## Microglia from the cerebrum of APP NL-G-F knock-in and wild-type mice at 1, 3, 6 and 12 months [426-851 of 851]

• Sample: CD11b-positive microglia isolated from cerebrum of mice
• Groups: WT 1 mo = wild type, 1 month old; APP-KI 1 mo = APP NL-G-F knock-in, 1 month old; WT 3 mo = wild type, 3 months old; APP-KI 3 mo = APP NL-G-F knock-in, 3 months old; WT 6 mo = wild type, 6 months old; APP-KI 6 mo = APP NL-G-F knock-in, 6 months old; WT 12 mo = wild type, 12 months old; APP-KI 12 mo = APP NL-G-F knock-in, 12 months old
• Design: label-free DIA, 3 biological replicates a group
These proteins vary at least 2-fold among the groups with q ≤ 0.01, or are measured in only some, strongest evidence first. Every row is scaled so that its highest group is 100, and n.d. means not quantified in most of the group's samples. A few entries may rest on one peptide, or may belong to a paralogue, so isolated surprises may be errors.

gene,WT 1 mo,APP-KI 1 mo,WT 3 mo,APP-KI 3 mo,WT 6 mo,APP-KI 6 mo,WT 12 mo,APP-KI 12 mo
Adgrl1,n.d.,n.d.,n.d.,n.d.,n.d.,21,n.d.,100
Cstb,50,46,46,54,47,82,54,100
Gsap,49,41,67,71,77,95,70,100
Cadm3,49,30,100,53,24,42,44,84
Slc25a45,100,97,80,78,80,60,71,44
Rapgef5,100,83,98,66,79,49,88,26
Tal1,85,100,59,69,36,47,19,22
Ndrg1,38,26,100,64,38,38,87,71
Ap1s1,57,58,50,58,58,77,53,100
Abhd17c,31,29,26,20,33,48,38,100
Uap1l1,49,56,51,67,67,86,80,100
Map6,53,18,100,40,20,25,50,72
Omg,72,84,82,68,100,47,79,32
Epha2,93,100,84,86,98,64,96,45
Pld4,96,100,73,75,71,53,72,47
Fiz1,100,97,85,80,48,42,52,30
Cdk6,91,100,58,68,54,72,48,65
Krtcap2,82,65,71,60,51,84,39,100
Cdk1,79,87,84,83,100,58,100,42
Stxbp1,48,27,100,50,26,39,57,78
Stx1a,22,100,42,19,16,19,25,35
Ctc1,37,42,36,40,47,52,42,100
Phf24,55,24,100,43,31,25,45,68
Atp6v1c1,47,48,50,50,57,90,64,100
Ksr1,92,82,100,70,54,43,52,20
Rpl21,48,54,39,41,52,72,54,100
Map1b,56,34,100,61,28,27,77,66
Tjp1,95,100,85,92,88,66,99,49
Bid,98,94,100,97,96,64,83,46
Itgav,74,69,79,80,100,65,84,47
Ccdc124,73,68,75,84,100,64,88,33
Q3U7U4,60,100,68,59,57,34,43,26
Ddb2,31,33,30,29,29,61,36,100
Tfeb,96,100,81,96,61,64,73,38
Pgcka1,100,84,91,81,96,79,75,42
Hmgb3,97,100,44,37,17,26,20,33
Fblim1,53,37,52,45,25,63,67,100
H2bc26/H2bu2,70,100,63,50,n.d.,19,51,n.d.
Bin2,98,98,86,91,97,68,100,48
Bola2,40,36,37,47,54,90,56,100
Psmb5,100,97,70,53,41,47,42,49
Ifitm3,51,51,36,37,51,100,38,78
Sirt7,89,100,88,84,81,60,53,24
Hras,98,100,85,88,99,62,96,49
Taok1,92,87,82,87,100,73,90,49
Kctd16,100,88,80,81,63,54,45,41
Ak4,38,25,48,30,34,30,43,100
Siae,94,98,96,100,78,48,50,43
Mtnd4l,63,100,66,n.d.,n.d.,n.d.,18,n.d.
Cd180,61,61,53,57,45,86,51,100
Adar,49,46,51,61,99,100,85,98
Sparc,100,97,86,86,81,67,79,47
Macrod1,49,48,78,71,95,78,77,100
Ggh,82,100,80,80,60,53,60,40
Gmpr,93,100,72,75,67,65,65,45
Mthfd1l,47,51,57,54,49,77,60,100
Pgam2,42,50,43,43,47,60,46,100
Nefm,54,41,81,69,34,34,74,100
Rps6ka3,86,100,75,80,78,62,83,46
Hmgn2,56,51,100,91,93,46,42,22
Prrt2,57,33,100,55,27,41,68,88
Hmox1,53,55,44,53,49,84,44,100
Smad2,100,91,92,92,82,66,73,45
Gngt2,53,55,81,81,94,64,100,49
Numbl,86,80,84,78,98,78,100,50
Stard3,96,100,81,84,91,62,65,46
Gorasp2,48,49,46,50,54,81,52,100
Sel1l,47,49,41,44,42,63,50,100
Tubb3,54,26,100,44,50,39,89,92
Gys1,61,63,52,56,42,83,41,100
Tmco3,24,53,25,18,38,65,n.d.,100
Gna12,74,60,79,80,100,59,85,41
Mustn1,76,53,100,82,48,24,54,19
Clcn5,97,100,60,52,69,51,57,38
Lrrc20,46,38,59,50,59,81,62,100
Dst,41,43,47,49,75,67,63,100
Ppp6r2,100,97,82,77,61,60,46,51
Tpm2,81,79,81,78,100,44,57,32
Eno2,43,31,100,56,36,49,78,81
Tap2,53,56,49,52,53,71,54,100
Txndc15,79,72,100,74,69,48,25,28
Hck,100,92,95,94,94,63,81,44
Nudt16l1,93,100,89,87,73,67,65,48
Plekha1,31,41,37,40,40,65,41,100
Rtn4,87,93,100,94,87,65,80,49
Smpd1,44,43,75,85,100,73,97,75
Rnaseh2b,44,54,48,45,47,76,43,100
Elmo2,47,41,42,48,41,74,39,100
Dnmt1,75,78,100,73,39,52,39,45
Csrp2,99,100,94,72,37,26,65,23
Pdxdc1,48,54,57,58,61,82,55,100
Cst7,n.d.,n.d.,n.d.,n.d.,n.d.,35,n.d.,100
Svip,41,29,93,79,97,62,100,72
Vav2,96,95,73,79,100,77,81,48
Kcnj2,n.d.,n.d.,n.d.,36,n.d.,75,27,100
Milr1,48,50,54,67,49,100,45,93
Riox1,48,38,35,40,40,67,46,100
P2rx7,100,100,89,87,87,66,81,47
Gnai2,78,70,77,86,100,71,98,49
Colgalt1,51,52,48,59,55,82,51,100
Dhx32,44,41,29,54,50,94,55,100
Bcam,25,24,51,59,43,21,100,39
Abcb4,67,72,100,96,77,49,71,30
Prpf40a,90,100,80,96,79,65,84,48
Bpnt2,88,62,35,21,40,61,54,100
Slc30a3,40,22,61,43,37,67,55,100
Ngp,90,71,68,85,100,76,70,24
C1qb,49,47,66,57,71,71,74,100
Hyal1,83,74,93,82,100,75,97,32
Mapt,57,29,100,42,26,22,44,71
Hebp1,41,40,63,57,71,71,100,74
Gimap1,34,50,56,48,81,40,100,24
Lamp1,55,47,65,64,77,79,85,100
Sypl1,58,48,79,68,95,83,100,91
Tmem167a,89,76,57,68,59,100,50,100
Serpinc1,76,79,100,81,86,59,89,34
Pvalb,48,29,100,60,57,60,84,89
Hdgfl2,78,84,100,52,51,40,48,43
Zfhx3,70,86,100,63,44,39,49,34
Ckb,93,100,73,73,69,49,74,37
Them6,44,32,68,22,55,76,55,100
Abcd2,34,32,47,41,47,88,49,100
Elp4,39,41,30,40,100,51,61,34
Pcp4,100,79,67,47,36,46,34,48
Phyhd1,84,93,84,85,100,62,100,50
Dicer1,49,55,40,34,62,78,72,100
Prom1,100,62,84,n.d.,96,n.d.,28,n.d.
Rpl13a,59,74,64,61,63,87,33,100
Marcks,99,81,74,78,100,68,87,45
Tbc1d4,67,72,50,59,45,69,41,100
Pcsk1n,42,27,90,51,26,42,70,100
Isg15,53,55,35,40,39,100,33,91
Smim1,63,61,100,81,59,43,51,29
Rftn1,51,45,41,47,51,67,59,100
Bad,90,100,81,81,64,53,54,30
Maz,91,100,77,73,98,49,49,26
Sult1a1,77,75,74,70,86,68,100,35
Slc32a1,58,33,100,46,32,49,48,77
Axl,n.d.,n.d.,n.d.,n.d.,n.d.,40,100,72
Gnb2,75,80,91,87,100,60,87,43
Aacs,53,57,46,48,50,68,56,100
Fmnl1,92,82,75,87,91,77,100,45
Uqcr11,100,90,92,75,39,51,47,44
Mapre3,59,37,79,50,42,52,71,100
Eef1akmt2,36,46,34,31,67,78,77,100
Prpf8,89,94,79,85,100,64,84,48
Cavin1,82,82,77,93,99,42,100,36
Rras2,96,89,100,77,66,58,68,41
Ctu2,94,86,100,96,64,72,51,47
Arglu1,91,100,72,65,54,66,50,56
Rit1,76,89,77,100,83,50,90,41
Fn3k,33,35,62,43,45,57,90,100
Ggt5,74,100,84,78,64,48,74,23
Gng5,86,86,83,84,100,73,98,48
Fmnl3,93,88,77,91,100,68,92,44
Apod,26,29,34,33,27,26,33,100
Ralb,90,81,86,78,100,59,80,43
Myof,50,58,71,67,75,59,82,100
Aldh1l1,43,44,48,37,47,50,52,100
Plpp3,44,39,51,43,39,50,45,100
Dock4,97,100,86,91,94,68,78,50
Tm6sf1,88,89,90,100,86,61,69,44
Map4k4,100,93,87,83,98,82,84,48
Evi2b,82,100,41,53,28,89,42,81
Leprotl1,100,84,90,81,53,74,45,71
Fasn,63,63,60,60,47,93,56,100
Slc38a10,65,66,73,81,52,80,35,100
Slc2a3,53,28,100,46,34,49,68,80
Pyhin1,70,68,52,49,45,88,42,100
Limd2,100,80,88,87,87,64,92,38
Nle1,33,51,100,27,n.d.,81,47,89
Srpk2,55,55,55,68,52,88,44,100
Snta1,78,77,82,72,100,86,66,37
Tpi1,44,50,52,48,40,70,44,100
Bpgm,25,35,32,48,100,90,44,26
Pid1,75,69,77,75,87,55,100,45
Map1a,69,37,100,61,44,39,84,81
Gzma,63,32,76,90,100,25,66,26
Cplx1,37,24,100,29,31,28,44,40
Mgat2,64,68,64,28,65,98,65,100
Evi5,75,75,74,86,100,71,86,43
Ppp1r14a,52,26,100,37,29,42,97,82
Rpl3,56,64,46,46,68,83,59,100
Rtf1,95,100,90,74,83,57,48,40
Grk6,100,75,92,82,73,45,66,30
Tfe3,87,98,88,86,100,72,98,49
Kcna2,62,46,94,82,32,51,84,100
Spock3,62,65,100,96,29,28,51,n.d.
Vsnl1,54,33,84,53,34,40,63,100
Smad1,93,92,92,91,99,74,100,47
Abcb6,46,47,54,54,97,74,100,83
Ints7,69,76,47,49,52,91,37,100
Utp14a,98,90,44,100,n.d.,n.d.,n.d.,n.d.
Ppp3ca,44,29,100,52,41,38,72,59
Farp1,97,81,100,88,51,47,41,56
Jam3,46,25,84,52,73,52,100,80
Usp24,89,80,84,92,100,77,96,46
Nfya,35,100,41,39,38,37,31,28
Plgrkt,56,69,49,56,50,84,55,100
Nefl,42,30,100,64,39,31,79,74
Tubb6,55,46,66,60,49,82,61,100
Dnajb4,98,62,67,46,67,100,39,97
Rpl28,45,46,46,38,50,69,48,100
Magi1,45,45,81,60,65,84,100,28
Rbm39,96,100,87,81,87,71,79,49
Atp1b1,45,28,100,60,44,40,74,66
Fhl3,94,100,66,68,50,57,44,52
Pxk,83,83,68,77,89,69,100,49
Slc16a1,86,100,69,63,49,68,62,86
Blvrb,80,97,75,80,100,69,79,44
Naip2,50,51,56,57,74,100,66,89
H4c1,71,100,75,69,63,32,45,28
Mcm7,30,44,31,77,71,100,35,78
Septin4,61,46,100,70,50,39,100,75
Tmlhe,81,100,66,57,46,41,48,42
Mcu,100,80,96,83,77,46,79,48
Snap25,58,33,100,66,57,47,83,79
Brk1,100,84,87,91,79,60,80,49
Sv2a,72,40,92,62,40,63,58,100
Atp1a2,54,36,91,55,49,56,82,100
Gnai1,79,70,75,74,100,59,75,40
Agmo,84,81,100,85,85,52,52,42
Tkt,57,54,55,44,55,88,61,100
Rbmxl1,100,97,69,78,38,35,59,55
P01864,52,54,69,53,100,40,73,44
Atp6v1g2,56,40,100,81,31,58,54,94
Exoc1,73,63,87,84,100,77,85,47
Wdr83os,51,49,47,43,88,97,100,91
Napb,54,44,100,61,33,46,82,79
Gstt3,n.d.,n.d.,n.d.,n.d.,n.d.,n.d.,46,100
Cadm4,82,92,100,89,59,48,41,43
Abi3,76,68,76,78,100,64,87,47
Cdk2ap1,77,100,78,57,40,54,44,89
Rap2c,100,99,87,90,100,65,99,48
Acacb,n.d.,n.d.,n.d.,n.d.,n.d.,54,n.d.,100
Gap43,91,56,100,28,29,40,58,64
Pik3r5,87,83,79,87,100,63,96,49
Hic2,74,65,88,100,92,42,76,33
Rpl34,60,59,52,42,49,87,48,100
Them4,95,67,100,60,60,29,72,60
H2bc7/H2bc3/H2bc12/…,62,75,66,61,100,45,69,34
Ttyh1,48,41,55,52,56,46,46,100
Q80WR5,37,46,33,43,46,80,54,100
Khdrbs1,64,68,61,46,71,80,75,100
Enpp4,68,56,97,86,96,56,100,42
Dhrs3,51,45,48,57,66,79,57,100
Dnmt3a,100,95,93,78,49,57,35,38
Pm20d2,37,36,100,93,68,40,84,38
Ddah1,67,57,95,54,49,47,71,100
Itpr2,72,75,71,75,100,63,97,43
Filip1l,100,74,78,61,87,64,66,28
Q8C708,100,89,68,81,88,49,61,39
Pfkm,80,63,100,72,58,47,53,62
Pkig,62,66,53,73,80,46,100,33
Gfap,59,68,58,64,43,60,57,100
Pdap1,89,100,84,96,66,74,66,46
Coro1c,51,51,49,54,59,85,72,100
Jam2,100,76,81,88,n.d.,31,46,40
Rpl31,64,61,52,48,59,73,51,100
Tagln3,46,42,100,86,76,74,91,70
Q922M7,n.d.,n.d.,n.d.,31,100,n.d.,n.d.,n.d.
Pnkd,56,56,49,53,41,68,50,100
Gnat1,59,67,83,64,n.d.,n.d.,100,30
Ndufa3,41,43,53,42,77,67,78,100
Plxna4,90,70,92,72,83,46,100,42
Gsta4,97,100,84,59,45,44,71,66
Srsf9,100,95,97,99,55,58,47,45
Pts,60,63,66,73,100,61,76,40
Frg1,89,100,86,85,67,62,54,47
Capn1,59,63,47,56,50,84,44,100
Rab3a,63,33,100,48,42,55,62,88
Mgat1,63,58,60,76,56,98,30,100
Rabac1,62,60,56,50,54,83,30,100
Serpinb6,53,57,51,54,52,57,48,100
Gar1,97,75,66,76,53,84,49,100
Myo1g,68,67,91,97,100,84,99,48
Tmem168,49,91,65,58,42,72,53,100
Nop9,43,50,46,43,35,46,51,100
Rnaseh2a,50,46,41,53,44,65,37,100
Uqcr10,95,91,100,72,51,63,44,66
Svil,52,45,46,39,60,65,64,100
Mgst3,96,68,72,61,48,73,55,100
Tsc22d1,54,72,44,35,39,54,67,100
Atp6v0d1,45,45,63,52,56,77,66,100
Vtn,37,40,42,40,35,42,44,100
Pfkp,61,49,100,63,37,48,59,98
Erbin,76,79,77,90,75,64,100,47
Atp2b2,68,55,91,55,46,56,64,100
Agpat2,34,45,82,58,58,100,94,98
Impact,54,43,63,50,57,70,61,100
Gpr183,100,76,75,84,64,56,49,41
Spg21,50,52,61,59,66,82,66,100
Tpm1,95,78,91,100,59,59,67,46
Synpr,57,37,81,54,56,100,74,86
Aspa,48,36,100,63,39,39,88,72
Nefh,49,32,100,83,44,51,90,87
Akap5,71,75,48,49,44,70,46,100
Tppp3,56,41,100,66,34,37,79,96
Ralgps2,100,92,83,90,80,66,86,47
Impa2,100,90,64,72,78,69,69,44
Plrg1,57,58,54,51,48,63,56,100
Exoc8,69,61,81,72,100,51,79,46
Hnmt,51,45,56,59,82,73,100,73
Gcc2,51,60,52,40,72,98,69,100
Mobp,81,48,100,70,50,34,70,63
Ecscr,88,79,83,87,100,64,85,49
Cog2,51,46,43,51,53,77,44,100
Dbr1,86,100,79,88,39,72,48,83
Pla2g7,60,54,67,60,62,45,67,100
Cdh13,100,81,64,80,45,34,100,71
Slc25a22,100,79,92,66,48,50,53,55
Slc4a4,65,56,48,40,50,54,40,100
Mcm6,58,60,50,49,77,100,87,92
Phyhip,45,39,75,35,38,39,69,100
H2-D1,47,49,44,53,42,74,41,100
Lgmn,94,100,80,85,63,46,67,48
Hnrnpa0,67,46,55,51,79,83,71,100
Smpdl3b,71,65,73,81,100,70,84,38
Rbsn,84,77,100,92,84,56,88,49
Erp44,57,54,49,47,100,73,61,93
Wipf1,50,52,68,73,88,79,100,56
Gcat,43,47,57,60,42,72,63,100
Rps28,100,94,85,88,57,79,49,74
Hmgcs1,76,52,56,52,45,65,39,100
Kdm2a,50,47,45,43,78,100,94,96
Sec22a,45,62,56,67,57,69,75,100
Lias,81,95,100,74,41,n.d.,n.d.,49
Lair1,94,100,93,97,100,68,95,48
Gnao1,56,50,100,52,42,42,72,77
Epb42,n.d.,35,n.d.,n.d.,64,53,100,n.d.
Sptan1,61,47,87,60,47,50,73,100
Ap3s2,48,46,66,76,100,87,92,78
Ttf2,37,37,36,37,41,68,53,100
Lifr,80,83,76,66,71,73,100,36
Ppm1l,94,100,86,63,61,57,44,49
Q9CRC3,72,81,100,100,84,77,84,46
Ppp1r14b,70,91,70,71,71,70,100,44
Gja1,47,45,100,54,67,39,58,74
Hps3,61,49,49,69,52,97,76,100
Syngr2,99,81,100,75,65,74,45,62
Thoc1,85,100,72,79,60,80,49,68
Mrto4,63,78,67,70,49,100,47,99
Slamf6,62,51,65,100,66,47,59,38
Ccdc30,58,64,51,56,100,57,69,40
Ncdn,78,42,100,54,45,53,53,97
Kat7,17,29,62,n.d.,13,27,100,18
Bst2,57,54,45,54,40,100,50,92
Scly,53,57,51,61,38,78,60,100
Cmpk2,59,49,46,50,44,73,63,100
Champ1,81,100,47,53,51,44,48,53
Tnr,73,75,100,75,69,48,89,75
Tmem259,46,51,57,68,78,71,80,100
Ifih1,73,68,50,74,84,100,76,96
Ints2,81,96,68,64,66,66,49,100
Syp,56,43,75,50,52,75,49,100
Cep135,50,62,73,72,72,47,100,44
Scamp5,95,70,100,60,49,39,89,48
Sumf2,56,61,61,70,49,75,75,100
Crym,60,46,100,52,41,43,81,97
Cdc23,100,93,88,96,71,91,48,92
Aldh1l2,52,51,60,58,63,58,47,100
Gnb1,71,67,85,69,100,62,88,49
Ank2,58,49,81,62,55,56,52,100
Fkbp9,67,59,70,71,44,97,84,100
Bltp3b,52,66,48,57,76,82,94,100
Glul,48,45,80,54,51,42,60,100
Dusp7,100,91,88,86,69,59,73,43
Irf9,54,47,56,65,63,100,42,98
Uchl1,63,50,100,55,58,47,91,87
Tbc1d23,58,46,64,63,54,80,85,100
Mrps31,75,83,100,92,65,90,47,81
Dusp22,100,99,93,87,79,69,89,48
Tst,94,85,92,69,72,48,72,100
Cpne6,80,68,100,61,59,44,92,89
Myo1e,50,58,57,63,53,83,70,100
Glmn,75,67,48,62,43,79,44,100
Rnf11,68,42,100,80,56,52,88,74
Serinc3,98,86,83,94,91,64,100,43
Fdx2,41,59,66,66,63,71,100,80
Nipsnap1,58,48,85,68,53,59,100,71
Ero1a,55,55,49,56,58,67,55,100
Snx5,54,55,52,49,100,65,65,60
Rpl36a,58,56,54,46,47,70,50,100
Calb1,65,53,100,79,53,46,80,77
Cdyl,49,54,64,78,63,100,83,100
Swi5,88,100,80,93,66,89,45,97
Sirt2,57,42,100,62,51,48,80,66
Ush2A,51,54,51,55,100,92,61,44
Fry,100,89,52,65,58,48,46,70
Ndrg2,54,48,62,54,51,55,51,100
Cers2,100,80,85,83,83,77,79,50
Ogfod3,n.d.,47,n.d.,n.d.,n.d.,68,n.d.,100
Cox7a2l,63,85,69,100,80,45,61,54
Pnpla8,100,81,83,71,48,51,78,57
Cnih4,72,100,75,66,56,78,47,87
Galnt7,48,53,62,49,51,60,43,100
Ptdss2,85,100,70,83,69,56,78,49
Tecpr1,43,67,71,56,48,91,77,100
Cln3,64,63,49,63,56,76,51,100
Lamtor5,44,60,45,70,82,54,100,54
Gng3,98,44,100,49,46,44,72,93
Cnn3,65,92,59,72,45,52,80,100
Mier1,70,82,70,49,78,85,100,98
Atp6v1d,63,50,60,65,67,76,57,100
Pbrm1,69,100,69,66,45,58,58,59
Myh9,78,91,50,79,75,100,64,81
Slc6a1,76,59,100,49,50,49,47,74
Prxl2b,79,75,88,83,93,65,100,50
Myh14,96,100,54,52,44,94,66,72
Khdrbs3,86,97,100,94,86,64,74,49
Nrm,78,74,69,48,100,75,55,63
Selplg,83,76,76,100,91,89,91,49
Nrbf2,60,77,55,90,68,100,46,98
Leprot,71,68,100,56,50,65,45,70
Wdr13,77,50,100,97,89,79,87,76
Pofut2,49,62,47,70,46,83,54,100
Tmem160,58,47,52,75,60,92,77,100
Gbp2,49,52,51,56,57,69,58,100
Arfgap3,62,58,61,76,49,77,55,100
Pfn2,69,53,100,79,64,47,83,84
Tmub2,52,86,51,47,54,77,53,100
Agpat4,100,72,99,70,49,50,79,90
Glrx5,86,96,100,68,49,69,64,67
Tubb4a,49,48,99,53,50,51,100,84
Rfc4,65,64,69,83,78,73,49,100
Acta1,76,n.d.,93,n.d.,n.d.,100,83,39